Title: Phosphorylation sites in Chlamydomonas reinhardtii cells carrying PetD N-terminal mutations under anoxia

PetD, subunit IV of the chloroplast cytochrome b6f complex, is phosphorylated at Thr4 in a manner that depends on the STT7 kinase. STT7 is activated by b6f when the plastoquinone pool is reduced, as under anoxia, and it phosphorylates light-harvesting proteins to drive the transition to State 2. Chloroplast transformation was used to make strains in which Thr4 is replaced by alanine (non-phosphorylatable), replaced by glutamate (phosphomimic), or removed along with the rest of the first five residues. The reference is the recipient strain, which carries a His-tagged PetA, and cells grown on acetate were compared under anoxic conditions after phosphopeptide enrichment.

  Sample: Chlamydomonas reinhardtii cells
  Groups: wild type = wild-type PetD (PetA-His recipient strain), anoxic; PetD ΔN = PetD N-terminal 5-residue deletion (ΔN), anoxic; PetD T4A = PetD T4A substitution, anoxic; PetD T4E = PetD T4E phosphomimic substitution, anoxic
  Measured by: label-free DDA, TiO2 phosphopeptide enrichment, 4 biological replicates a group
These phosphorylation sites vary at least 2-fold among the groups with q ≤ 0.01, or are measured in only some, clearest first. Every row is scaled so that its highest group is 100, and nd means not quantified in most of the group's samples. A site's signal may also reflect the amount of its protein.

gene name,residue,name,wild type,PetD ΔN,PetD T4A,PetD T4E
PSBR,T37,"Photosystem II protein PSBR, chloroplastic",100,4,64,37
CHLRE_03g195650v5,S48,PRPS10 Chloroplast Ribosomal Protein S1 aka Cre03.g195650_4532.1,10,25,100,88
PETO,T185 and/or S187,"Cytochrome b6-f complex subunit petO, chloroplastic",100,11,85,27
CHLRE_17g702900v5,S16,GPR1/FUN34/YaaH family membrane protein aka GFY4 aka Cre17.g702900_4532.1,80,68,3,100
CHLRE_12g531700v5,S217,Adenosine/AMP deaminase aka Cre12.g531700_4532.1,94,13,97,100
CHLRE_05g247950v5,S79,__unknown protein__ aka Cre05.g247950_4532.2,82,6,59,100
CHLRE_17g702900v5,S12,GPR1/FUN34/YaaH family membrane protein aka GFY4 aka Cre17.g702900_4532.1,100,42,14,100
STT7,T571,"Serine/threonine-protein kinase stt7, chloroplastic",100,19,52,33
CHLRE_11g467590v5,S37,__unknown protein__,100,19,39,10
CHLRE_10g435350v5,S21,ESU1 Endosulfine cAMP-regulated phosphoprotein,23,100,16,43
CreCp.g802329_4532.1,T2,psbD photosystem II protein D2,36,20,34,100
CHLRE_02g081250v5,T643,__unknown protein__ aka Cre02.g081250_4532.3,100,15,72,23
CHLRE_16g673001v5,S57,LCI2 Low-CO2 inducible protein aka FAD4 aka Cre16.g673001_4532.1,100,15,54,44
CHLRE_02g081250v5,T546,__unknown protein__ aka Cre02.g081250_4532.3,100,22,83,30
CHLRE_01g048950v5,S238,PYR5 Uridine 5'- monophosphate synthase,55,58,100,10
CHLRE_02g081250v5,T357,__unknown protein__ aka Cre02.g081250_4532.3,100,19,85,50
CHLRE_04g225200v5,S37,FAP311 Flagellar Associated Protein 311,39,100,30,23
CHLRE_02g081250v5,T645,__unknown protein__ aka Cre02.g081250_4532.3,100,18,82,25
CHLRE_17g703850v5,S40,DCC1 Outer Arm Dynein Docking Complex 1 aka Cre17.g703850_4532.1 aka Cre17.g703850_4532.2,100,46,9,55
CHLRE_01g003550v5,S763,__unknown protein__ aka Cre01.g003550_4532.1,100,13,74,23
CHLRE_07g325736v5,T296,__unknown protein__ aka Cre07.g325736_4532.1,100,22,73,48
CHLRE_15g634600v5,S10,__unknown protein__,100,21,93,54
CHLRE_06g274550v5,S517,__unknown protein__ aka Cre06.g274550_4532.1,43,26,100,16
CHLRE_15g639100v5,S303,FAP195 Flagellar Associated Protein 195,100,26,50,48
CHLRE_02g084750v5,T755,__unknown protein__ aka Cre02.g084750_4532.1,63,23,100,58
CHLRE_02g084750v5,T753,__unknown protein__ aka Cre02.g084750_4532.1,64,26,100,59
CHLRE_13g570851v5,T39,PSB34 PSII assembly protein,53,18,100,nd
CHLRE_15g639100v5,S307,FAP195 Flagellar Associated Protein 195,100,26,51,56
CHLRE_14g611300v5,T344,COP3 Chlamoypsin 3,nd,33,100,17
PSAF,T223,"Photosystem I reaction center subunit III, chloroplastic",100,23,58,17
CHLRE_17g743547v5,T36,__unknown protein__ aka Cre17.g743547_4532.2 aka Cre17.g743547_4532.3,100,34,54,26
CHLRE_02g093750v5,S25,NRX2 Nucleoredoxin aka Cre02.g093750_4532.1 aka Cre02.g093750_4532.2,53,100,84,23
CHLRE_02g081250v5,T575,__unknown protein__ aka Cre02.g081250_4532.3,100,35,89,39
CHLRE_02g081250v5,T418,__unknown protein__ aka Cre02.g081250_4532.3,100,36,89,51
CHLRE_06g269050v5,T54,TIC62 possible chloroplast protein translocon component Tic62 aka Cre06.g269050_4532.1,89,27,100,45
CHLRE_03g212305v5,T340,FAP181 Coiled-Coil Flagellar Associated Protein 181 aka Cre03.g212305_4532.1,100,22,55,64
CHLRE_15g634600v5,S2642,__unknown protein__,100,36,99,85
CHLRE_16g691440v5,S655,FAP43 Flagellar Associated Protein 43 aka Cre16.g691440_4532.1,100,25,43,42
CHLRE_13g569850v5,S480,AMT4 Ammonium transporter aka AMT1D aka Cre13.g569850_4532.1 aka Cre13.g569850_4532.2,42,23,71,100
CHLRE_15g643550v5,S295,PDX1 Pyridoxin biosynthesis protein aka Cre15.g643550_4532.8 aka Cre15.g643550_4532.2 aka Cre15.g643550_4532.4 aka Cre15.g643550_4532.5,44,100,34,29
CHLRE_16g660000v5,S134,CMT1A Mn transport into chloroplast,100,nd,26,68
CHLRE_12g512400v5,S196,__unknown protein__,77,70,100,27
CHLRE_04g225350v5,S127,__unknown protein__,29,100,70,75
CHLRE_17g737050v5,S281,__unknown protein__,59,65,100,30
CHLRE_04g216000v5,S2,__unknown protein__ aka Cre04.g216000_4532.1 aka Cre04.g216000_4532.2,100,39,36,34
CHLRE_06g284150v5,S38,RHP2 Rhesus protein,71,25,100,66
CHLRE_11g467597v5,S506,__unknown protein__,100,32,95,75
CHLRE_02g107850v5,T35,MOB1 Cytokinesis-related protein aka Cre02.g107850_4532.1,36,30,100,38
CHLRE_03g189550v5,S112,ZIP3 Zinc/iron transporter,31,39,100,36
CHLRE_14g613250v5,S690,__unknown protein__,33,53,62,100
CHLRE_15g634600v5,S449,__unknown protein__,73,33,100,84
CHLRE_10g436550v5,S258,LCI5 Low-CO2-inducible protein 5 aka EPYC1 aka Cre10.g436550_4532.1,100,29,44,28
CHLRE_10g448650v5,S30,KDG5 Diacylglycerol kinase aka Cre10.g448650_4532.1,75,86,100,35
CHLRE_08g360400v5,S1368,ERM1 ERD4-related membrane protein aka Cre08.g360400_4532.1,89,34,85,100
CHLRE_16g654500v5,S8,"EIF3F Eukaryotic translation initiation factor 3, subunit F aka Cre16.g654500_4532.1",27,39,100,29
CHLRE_11g467590v5,S41,__unknown protein__,100,31,49,40
PSBR,S43,"Photosystem II protein PSBR, chloroplastic",100,28,78,64
Cre12.g801389_4532.1,S98,__unknown protein__,54,85,100,33
Cre03.g156900.t1.2,S28,LHCBM5 Light-harvesting Chlorophyll a/b binding protein of LHCII aka Cre03.g156900_4532.1,100,31,63,38
CHLRE_07g340450v5,S4772,PKHD1 Similar to Fibrocystin aka Cre07.g340450_4532.1 aka Cre07.g340450_4532.4,43,28,100,51
CHLRE_13g562250v5,S50,FAP92 Flagellar Associated Protein 92 aka Cre13.g562250_4532.1,100,32,45,46
CHLRE_17g719834v5,S306,__unknown protein__,41,61,100,31
CHLRE_12g561500v5,S50,__unknown protein__ aka Cre12.g561500_4532.2,64,100,36,48
CHLRE_05g232200v5,S49,NDA3 Mitochondrial NADH dehydrogenase aka Cre05.g232200_4532.1 aka Cre05.g232200_4532.2,100,38,75,67
CHLRE_07g340450v5,S4632,PKHD1 Similar to Fibrocystin aka Cre07.g340450_4532.1 aka Cre07.g340450_4532.4,52,44,100,90
CHLRE_02g108450v5,S79,"FAP280 Flagellar Associated Protein 280, transcriptional coactivator-like aka Cre02.g108450_4532.1",34,87,100,97
CHLRE_03g164250v5,S1471,"FAP262 Flagellar Associated Protein 262, protein kinase aka Cre03.g164250_4532.1",100,53,35,37
CHLRE_12g502000v5,S156 and/or S166,FAP253 Flagellar Associated Protein 253 aka Cre12.g502000_4532.1,100,40,40,44
CHLRE_13g583550v5,S240,VIPP1 Vesicle inducing protein in plastids 1 aka Cre13.g583550_4532.1,100,36,88,42
CHLRE_10g448850v5,S7,ODA5AK Calpain-Like Flagellar Associated Protein 135 aka FAP135 aka Cre10.g448850_4532.1,100,98,35,93
CHLRE_10g428664v5,S220,DIC6 Dynein 1b Intermediate Chain IC1,100,78,42,91
CHLRE_04g217910v5,T86,__unknown protein__ aka Cre04.g217910_4532.1,100,nd,62,38
Cre01.g065822.t1.1,S1215,IFT122 Intraflagellar Transport Protein aka Cre01.g065822_4532.1,100,45,37,57
CHLRE_17g717100v5,S61,__unknown protein__ aka Cre17.g717100_4532.1 aka Cre17.g717100.t2.1 aka Cre17.g717100_4532.2,50,100,60,36
CHLRE_06g269050v5,T72,TIC62 possible chloroplast protein translocon component Tic62 aka Cre06.g269050_4532.1,98,37,100,73
CHLRE_14g614850v5,S740,FAP33 Flagellar Associated Protein 33 aka Cre14.g614850_4532.2,100,99,42,74
CHLRE_12g517000v5,T619,MAPKKK7 Mitogen-Activated Protein Kinase Kinase Kinase,39,89,53,100
CHLRE_13g570200v5,S92,__unknown protein__ aka Cre13.g570200_4532.1,100,83,41,77
CHLRE_06g274550v5,S536,__unknown protein__ aka Cre06.g274550_4532.1,69,44,100,54
CHLRE_03g145127v5,S3657,DHC13 Outer Arm Dynein Heavy Chain alpha aka Cre03.g145127_4532.1,100,75,40,70
CHLRE_06g307200v5,S87,__unknown protein__ aka Cre06.g307200_4532.1,45,100,52,60
CHLRE_10g428650v5,T630,CDPKK1 Calcium/calmodulin-dependent protein kinase aka Cre10.g428650_4532.1,100,62,94,45
CHLRE_01g051050v5,S9,FAP225 Flagellar Associated Protein 225 aka Cre01.g051050_4532.1 aka Cre01.g051050_4532.2,100,51,49,60
ALB3.2,T325,"Inner membrane ALBINO3-like protein 2, chloroplastic",93,100,70,48
CHLRE_02g081250v5,T451,__unknown protein__ aka Cre02.g081250_4532.3,98,47,100,55
CHLRE_06g250100v5,S117,HSP70B Heat shock protein 70B,50,100,83,52
CHLRE_14g612700v5,T1100,DRC7 Nexin-dynein regulatory complex 7 aka Cre14.g612700_4532.1,100,70,50,73
CHLRE_06g291850v5,S71,__unknown protein__ aka Cre06.g291850_4532.4,63,88,48,100
CHLRE_02g081250v5,T518,__unknown protein__ aka Cre02.g081250_4532.3,87,49,100,54

Several sites tied to state transitions and thylakoid complexes, including STT7 T571, PETO T185/S187 and PSBR T37, are highest in the reference strain and lowest in the N-terminal deletion. For the STT7 and PETO sites the phosphomimic strain also sits well below the reference, while T4A stays closer to it.